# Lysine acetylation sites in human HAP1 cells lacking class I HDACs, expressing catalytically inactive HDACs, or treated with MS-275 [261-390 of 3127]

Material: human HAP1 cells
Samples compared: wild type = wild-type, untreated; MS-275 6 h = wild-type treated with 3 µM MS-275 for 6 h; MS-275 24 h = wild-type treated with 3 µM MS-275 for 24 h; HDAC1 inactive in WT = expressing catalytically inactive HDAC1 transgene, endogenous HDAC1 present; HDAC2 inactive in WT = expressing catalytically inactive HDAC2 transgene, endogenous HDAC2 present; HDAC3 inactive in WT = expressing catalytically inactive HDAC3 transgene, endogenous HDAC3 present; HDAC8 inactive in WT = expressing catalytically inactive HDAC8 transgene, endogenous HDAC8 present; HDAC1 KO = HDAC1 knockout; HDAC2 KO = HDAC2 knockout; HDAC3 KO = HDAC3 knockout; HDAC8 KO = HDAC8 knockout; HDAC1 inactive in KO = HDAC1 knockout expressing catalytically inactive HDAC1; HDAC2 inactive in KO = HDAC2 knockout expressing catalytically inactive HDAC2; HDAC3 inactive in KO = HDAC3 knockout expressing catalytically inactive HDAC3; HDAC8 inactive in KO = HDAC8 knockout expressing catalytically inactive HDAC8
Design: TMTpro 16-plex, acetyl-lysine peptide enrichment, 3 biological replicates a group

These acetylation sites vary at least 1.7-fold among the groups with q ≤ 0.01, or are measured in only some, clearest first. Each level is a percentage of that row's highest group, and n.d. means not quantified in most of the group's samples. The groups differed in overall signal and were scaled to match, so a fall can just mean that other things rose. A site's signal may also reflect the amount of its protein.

gene	residue	accession	description	wild type	MS-275 6 h	MS-275 24 h	HDAC1 inactive in WT	HDAC2 inactive in WT	HDAC3 inactive in WT	HDAC8 inactive in WT	HDAC1 KO	HDAC2 KO	HDAC3 KO	HDAC8 KO	HDAC1 inactive in KO	HDAC2 inactive in KO	HDAC3 inactive in KO	HDAC8 inactive in KO
ZC3H7B	K374	Q9UGR2	Zinc finger CCCH domain-containing protein 7B	49	39	33	27	29	83	35	43	25	100	46	25	34	85	54
VPS37C	K85	A5D8V6	Vacuolar protein sorting-associated protein 37C	79	86	76	94	80	56	88	88	100	42	87	85	64	27	70
MN1	K801	Q10571	Transcriptional activator MN1	36	51	58	47	40	54	30	37	27	92	46	34	53	100	62
STMN1	K52	P16949	Stathmin	82	83	74	100	96	49	78	62	83	35	59	64	67	32	60
MAPT	K628	P10636	Microtubule-associated protein tau	38	35	52	63	79	49	41	31	35	35	29	51	100	42	38
HAUS6	K497	Q7Z4H7	HAUS augmin-like complex subunit 6	62	56	66	41	34	92	38	47	26	100	43	30	52	94	70
METTL25B	K15	Q96FB5	Methyltransferase-like protein 25B	18	28	100	29	40	18	24	14	16	11	12	36	34	14	17
CSRP1	K84	P21291	Cysteine and glycine-rich protein 1	45	43	56	50	56	48	46	48	36	73	42	41	58	100	30
FKBP9	K218	O95302	Peptidyl-prolyl cis-trans isomerase FKBP9	85	82	81	90	97	73	84	38	92	71	79	36	100	72	76
TST	K236	Q16762	Thiosulfate sulfurtransferase	64	67	68	75	79	48	100	57	72	32	58	80	55	37	49
CERS1	K87	P27544	Ceramide synthase 1	48	48	57	69	73	53	100	57	82	90	34	87	92	75	58
NPM1	K257	P06748	Nucleophosmin	49	51	50	43	43	58	47	53	53	100	49	46	48	93	49
HELZ	K1299	P42694	Probable helicase with zinc finger domain	57	47	58	38	36	80	35	35	26	87	28	25	47	100	44
LASP1	K205	Q14847	LIM and SH3 domain protein 1	59	50	47	37	35	80	39	48	23	87	58	27	51	100	50
NPM1	K206	P06748	Nucleophosmin	41	37	39	31	30	58	33	32	30	94	30	31	51	100	43
MAGED1	K615	Q9Y5V3	Melanoma-associated antigen D1	61	68	57	76	67	38	82	84	100	79	80	77	59	65	78
TFAP2C	K444	Q92754	Transcription factor AP-2 gamma	47	64	100	61	52	44	35	30	22	33	24	44	57	40	42
VIM	K120	P08670	Vimentin	52	54	55	42	38	44	47	69	47	94	73	42	38	100	53
NCL	K87	P19338	Nucleolin	35	52	100	47	41	50	28	27	24	44	25	44	61	56	34
HMGB3	K125	O15347	High mobility group protein B3	58	57	51	60	60	52	58	91	93	45	100	83	62	41	80
MKI67	K2754	P46013	Proliferation marker protein Ki-67	41	44	39	51	41	71	39	45	41	33	40	100	45	36	64
MARCKS	K172	P29966	Myristoylated alanine-rich C-kinase substrate	70	64	74	79	77	76	68	35	44	46	33	81	100	52	37
LTA4H	K573	P09960	Leukotriene A-4 hydrolase	77	79	100	89	82	47	76	72	90	40	61	78	78	36	63
MAGED1	K113	Q9Y5V3	Melanoma-associated antigen D1	58	53	44	59	47	26	49	50	39	100	48	43	40	89	66
FLNA	K92	P21333	Filamin-A	43	46	50	47	36	49	52	92	78	54	100	71	53	44	78
PSME1	K83	Q06323	Proteasome activator complex subunit 1	70	70	66	84	79	54	75	62	100	43	63	71	57	33	50
EEF1A1	K376	P68104	Elongation factor 1-alpha 1	55	53	49	46	49	91	37	71	37	100	82	43	61	82	73
PBK	K155	Q96KB5	Lymphokine-activated killer T-cell-originated protein kinase	87	90	89	95	100	61	80	71	80	38	73	78	80	40	64
ZNF512	K119	Q96ME7	Zinc finger protein 512	19	26	100	34	23	21	18	15	13	14	12	21	23	16	18
CMTR1	K14	Q8N1G2	Cap-specific mRNA (nucleoside-2'-O-)-methyltransferase 1	42	59	100	64	54	50	36	30	29	37	30	47	66	44	38
VBP1	K52	P61758	Prefoldin subunit 3	63	65	59	63	54	50	58	57	64	39	52	100	61	35	65
LRRC40	K17	Q9H9A6	Leucine-rich repeat-containing protein 40	96	88	80	100	92	73	94	83	78	41	88	72	58	41	79
FLNA	K684	P21333	Filamin-A	48	50	53	44	40	44	50	90	77	58	100	73	48	53	75
VIM	K292	P08670	Vimentin	52	58	59	41	37	43	49	69	50	90	76	40	42	100	63
GTSF1	K13	Q8WW33	Gametocyte-specific factor 1	77	73	91	99	100	53	49	55	87	58	50	93	99	53	46
BRD2	K342	P25440	Bromodomain-containing protein 2	36	42	100	56	46	56	31	28	24	43	26	51	64	44	32
FLNA	K2623	P21333	Filamin-A	50	47	50	45	42	53	51	89	77	58	100	91	52	50	81
FLNA	K338	P21333	Filamin-A	49	43	50	37	35	73	36	65	47	87	71	59	54	100	81
MN1	K857	Q10571	Transcriptional activator MN1	46	39	33	41	37	51	28	42	22	95	72	34	50	100	81
FLNA	K578	P21333	Filamin-A	46	45	48	41	40	52	48	84	69	60	100	79	51	53	75
N4BP2	K1440	Q86UW6	NEDD4-binding protein 2	59	53	40	40	39	100	43	40	27	98	42	30	48	90	50
HSPA4L	K774	O95757	Heat shock 70 kDa protein 4L	86	81	100	87	93	65	77	70	73	44	76	86	73	47	73
PJA1	K150	Q8NG27	E3 ubiquitin-protein ligase Praja-1	52	44	43	56	50	82	50	47	38	100	54	45	34	95	68
CAT	K237	P04040	Catalase	77	78	78	81	72	56	79	66	100	29	66	88	60	39	59
ACSL4	K426	O60488	Long-chain-fatty-acid--CoA ligase 4	47	55	79	46	54	39	46	50	48	99	38	53	37	100	42
FAM21C	K402	A0A0A0MR88	WASH complex subunit FAM21C	48	39	33	38	31	51	43	32	23	87	31	31	45	100	45
NCL	K95	P19338	Nucleolin	34	52	100	45	41	51	28	29	26	44	27	43	60	56	34
HMGN3	K55	Q15651	High mobility group nucleosome-binding domain-containing protein 3	33	45	98	57	53	44	31	30	34	44	33	64	100	60	42
RRBP1	K270	Q9P2E9	Ribosome-binding protein 1	53	48	66	41	42	55	40	48	34	99	44	38	47	100	59
KIAA0232	K1174	Q92628	Uncharacterized protein KIAA0232	59	51	43	37	36	76	37	42	28	100	40	32	39	95	44
NFKB2	K72	Q00653	Nuclear factor NF-kappa-B p100 subunit	71	59	59	43	35	100	56	43	31	73	49	31	43	80	57
FLNA	K278	P21333	Filamin-A	45	45	51	39	37	42	46	100	79	53	96	78	52	45	75
GPC3	K465	P51654	Glypican-3	63	69	61	35	27	100	54	93	38	80	100	65	40	55	79
NPM1	K273	P06748	Nucleophosmin	48	48	44	36	38	56	47	47	48	93	47	49	40	100	43
AKAP12	K526	Q02952	A-kinase anchor protein 12	56	59	78	44	41	100	52	54	35	47	60	35	41	41	59
ZNF618	K322	Q5T7W0	Zinc finger protein 618	40	53	57	59	68	46	36	32	45	39	27	59	100	48	41
VGLL3	K44	A8MV65	Transcription cofactor vestigial-like protein 3	37	43	100	73	63	38	28	30	25	34	39	45	96	54	32
EIF3C	K267	Q99613	Eukaryotic translation initiation factor 3 subunit C	48	50	43	49	39	57	44	49	48	41	45	100	45	39	73
FLNA	K2000	P21333	Filamin-A	47	50	46	42	36	48	47	84	72	54	100	77	48	48	72
TRIM22	K143	Q8IYM9	E3 ubiquitin-protein ligase TRIM22	86	90	69	95	88	64	84	85	96	38	72	100	93	41	74
HMGB3	K145	O15347	High mobility group protein B3	62	59	55	65	65	53	59	88	100	49	97	92	70	46	79
SUB1	K38	P53999	Activated RNA polymerase II transcriptional coactivator p15	41	45	100	57	49	37	28	26	25	31	24	44	49	35	36
AGL	K707	P35573	Glycogen debranching enzyme	80	81	91	76	66	52	100	58	64	38	70	78	65	40	55
SMC3	K105	Q9UQE7	Structural maintenance of chromosomes protein 3	33	27	30	39	37	50	43	31	26	36	57	44	46	42	100
REXO4	K278	Q9GZR2	RNA exonuclease 4	49	44	46	40	44	69	49	50	47	98	54	49	46	100	57
SET	K189	Q01105	Protein SET	40	62	100	45	43	43	29	36	35	42	33	37	46	34	39
ZNF536	K629	O15090	Zinc finger protein 536	54	39	44	61	78	61	100	39	50	22	61	85	56	28	67
G6PD	K288	P11413	Glucose-6-phosphate 1-dehydrogenase	52	54	60	47	47	38	59	88	100	58	98	72	51	55	73
RBPJ	K64	Q06330	Recombining binding protein suppressor of hairless	43	44	46	39	42	46	48	50	50	100	43	49	48	89	53
CDCA7L	K159	Q96GN5	Cell division cycle-associated 7-like protein	42	48	93	67	63	42	43	42	33	35	35	75	100	49	45
UQCRC2	K430	P22695	Cytochrome b-c1 complex subunit 2, mitochondrial	45	51	49	37	60	39	84	85	92	46	74	100	66	45	68
GPC4	K104	O75487	Glypican-4	80	90	73	49	42	89	56	96	73	90	59	100	36	63	77
PJA1	K156	Q8NG27	E3 ubiquitin-protein ligase Praja-1	50	47	46	58	48	80	47	44	34	100	49	39	37	99	60
GPC4	K58	O75487	Glypican-4	78	85	70	53	42	87	54	80	66	100	60	74	38	64	71
SERPINB6	K246	P35237	Serpin B6	76	81	81	100	98	66	76	77	85	49	73	82	80	44	60
LTA4H	K191	P09960	Leukotriene A-4 hydrolase	77	81	100	83	82	47	85	70	84	42	61	77	74	38	61
DEK	K291	P35659	Protein DEK	43	52	100	59	53	50	35	39	36	43	32	56	72	50	43
XPC	K72	Q01831	DNA repair protein complementing XP-C cells	38	48	100	51	42	40	35	29	32	27	27	44	46	34	30
TFAP2A	K431	P05549	Transcription factor AP-2-alpha	57	50	61	79	79	64	37	45	22	40	76	61	100	43	51
ANXA1	K53	P04083	Annexin A1	65	66	81	80	100	50	54	42	64	75	51	42	41	81	51
ALCAM	K318	Q13740	CD166 antigen	48	44	83	72	81	37	35	42	55	48	60	100	98	46	53
BRD2	K614	P25440	Bromodomain-containing protein 2	38	55	100	57	47	57	34	31	31	40	31	46	62	50	37
FLNA	K837	P21333	Filamin-A	47	48	50	47	46	55	53	94	83	63	100	78	53	51	77
NPAS1	K461	Q99742	Neuronal PAS domain-containing protein 1	32	36	64	52	56	36	28	28	29	26	24	74	100	28	32
TP53	K132	P04637	Cellular tumor antigen p53	57	54	38	60	60	87	56	69	61	82	78	60	79	100	77
ZYX	K279	Q15942	Zyxin	44	44	39	36	35	55	32	36	28	89	34	32	47	100	41
MECOM	K800	Q03112	Histone-lysine N-methyltransferase MECOM	52	61	71	100	67	37	40	26	42	25	23	80	54	38	37
PHIP	K1399	Q8WWQ0	PH-interacting protein	36	45	64	49	46	89	31	29	34	83	40	46	84	100	48
NOP58	K415	Q9Y2X3	Nucleolar protein 58	63	60	65	50	47	74	52	64	54	90	57	54	57	100	67
CDCA7L	K151	Q96GN5	Cell division cycle-associated 7-like protein	38	49	91	64	58	44	39	33	31	36	28	68	100	46	39
RRBP1	K310	Q9P2E9	Ribosome-binding protein 1	56	51	74	44	44	55	44	52	38	91	49	40	52	100	62
NOP56	K333	O00567	Nucleolar protein 56	41	48	42	38	42	57	45	56	52	100	52	42	49	79	52
ILF2	K360	Q12905	Interleukin enhancer-binding factor 2	43	45	38	50	40	56	42	44	47	51	43	100	48	59	63
UBE2E2	K52	Q96LR5	Ubiquitin-conjugating enzyme E2 E2	68	76	100	98	87	65	44	38	36	48	34	76	100	57	58
UBE2E3	K54	Q969T4	Ubiquitin-conjugating enzyme E2 E3	53	57	35	84	80	53	45	41	42	33	41	72	100	38	52
SYTL4	K473	Q96C24	Synaptotagmin-like protein 4	59	58	55	71	69	45	100	62	50	33	84	82	49	35	52
NCOA6	K2058	Q14686	Nuclear receptor coactivator 6	31	53	100	49	44	36	28	32	31	40	26	43	61	46	34
AKAP12	K1482	Q02952	A-kinase anchor protein 12	58	57	65	46	47	100	56	67	38	62	78	44	52	64	73
DAP	K29	P51397	Death-associated protein 1	73	73	75	100	83	59	53	43	45	33	42	58	91	39	57
ZFAND5	K209	O76080	AN1-type zinc finger protein 5	58	66	52	38	38	100	41	41	23	54	57	35	42	60	49
HMGB3	K50	O15347	High mobility group protein B3	55	54	44	62	61	48	56	89	92	43	100	96	65	42	83
GSN	K675	P06396	Gelsolin	51	58	100	49	45	41	59	41	49	74	38	48	56	79	37
FABP5	K34	Q01469	Fatty acid-binding protein 5	47	66	100	51	56	39	41	33	36	46	33	33	43	54	42
ARID3B	K126	Q8IVW6	AT-rich interactive domain-containing protein 3B	37	51	74	42	37	66	36	39	31	84	38	32	55	100	52
EOMES	K641	O95936	Eomesodermin homolog	28	43	100	47	64	45	27	24	25	51	23	37	70	71	34
FLNA	K994	P21333	Filamin-A	53	49	56	47	44	50	55	97	78	60	100	80	53	54	77
BCL9L	K108	Q86UU0	B-cell CLL/lymphoma 9-like protein	41	46	65	47	40	61	38	36	27	73	62	44	47	86	100
GNL3	K128	Q9BVP2	Guanine nucleotide-binding protein-like 3	48	44	46	39	48	63	46	48	41	91	48	49	43	100	53
NCL	K132	P19338	Nucleolin	40	52	100	46	41	60	32	34	31	52	28	48	61	62	41
NUDT11	K17	Q96G61	Diphosphoinositol polyphosphate phosphohydrolase 3-beta	83	85	86	100	92	57	96	68	73	45	67	89	54	43	66
FLNA	K1450	P21333	Filamin-A	50	51	50	46	41	49	50	87	72	58	100	78	51	53	78
RETSAT	K337	Q6NUM9	All-trans-retinol 13,14-reductase	70	74	100	75	75	49	73	68	86	39	64	85	61	45	58
FNBP1L	K321	Q5T0N5	Formin-binding protein 1-like	52	51	50	37	41	55	38	33	24	100	35	41	54	98	42
RANBP2	K2165	P49792	E3 SUMO-protein ligase RanBP2	48	48	46	36	33	64	35	39	34	90	41	31	44	100	48
RRBP1	K548	Q9P2E9	Ribosome-binding protein 1	43	35	54	34	33	52	35	52	41	96	53	43	56	100	61
ZNF292	K2633	O60281	Zinc finger protein 292	51	47	24	45	45	100	41	37	35	96	33	46	50	95	42
HSPA4L	K356	O95757	Heat shock 70 kDa protein 4L	75	77	100	78	86	63	68	78	88	41	77	78	77	41	70
HMGB3	K65	O15347	High mobility group protein B3	63	60	51	65	61	48	55	95	99	41	100	85	60	39	80
PTGR3	K214	Q8N4Q0	Prostaglandin reductase 3	65	72	66	92	85	41	83	55	87	41	54	100	72	43	44
LTA4H	K414	P09960	Leukotriene A-4 hydrolase	73	77	100	80	82	46	76	68	89	40	59	77	77	38	62
TIGD1	K582	Q96MW7	Tigger transposable element-derived protein 1	42	61	63	55	45	64	30	33	45	62	26	62	100	57	42
SDC2	K193	P34741	Syndecan-2	49	56	53	35	34	62	41	100	54	65	72	40	51	45	66
SNCA	K96	P37840	Alpha-synuclein	54	54	77	96	100	61	96	49	55	39	37	84	90	57	54
MRPL53	K105	Q96EL3	Large ribosomal subunit protein mL53	43	44	41	46	37	47	44	51	50	41	44	100	40	41	63
ZC3HAV1L	K203	Q96H79	Zinc finger CCCH-type antiviral protein 1-like	66	69	71	84	86	66	74	63	78	41	95	68	100	46	62
STBD1	K172	O95210	Starch-binding domain-containing protein 1	72	68	75	97	86	72	84	81	100	69	86	95	75	70	39
LARP4B	K724	Q92615	La-related protein 4B	58	57	51	44	40	79	35	35	27	88	36	31	50	100	49
THYN1	K16	Q9P016	Thymocyte nuclear protein 1	41	48	75	76	73	50	35	32	38	44	36	73	100	51	31
NPM1	K212	P06748	Nucleophosmin	43	39	39	37	40	69	45	32	30	83	30	30	59	100	42
CSRP1	K108	P21291	Cysteine and glycine-rich protein 1	51	62	90	71	65	53	58	55	44	73	46	57	88	100	34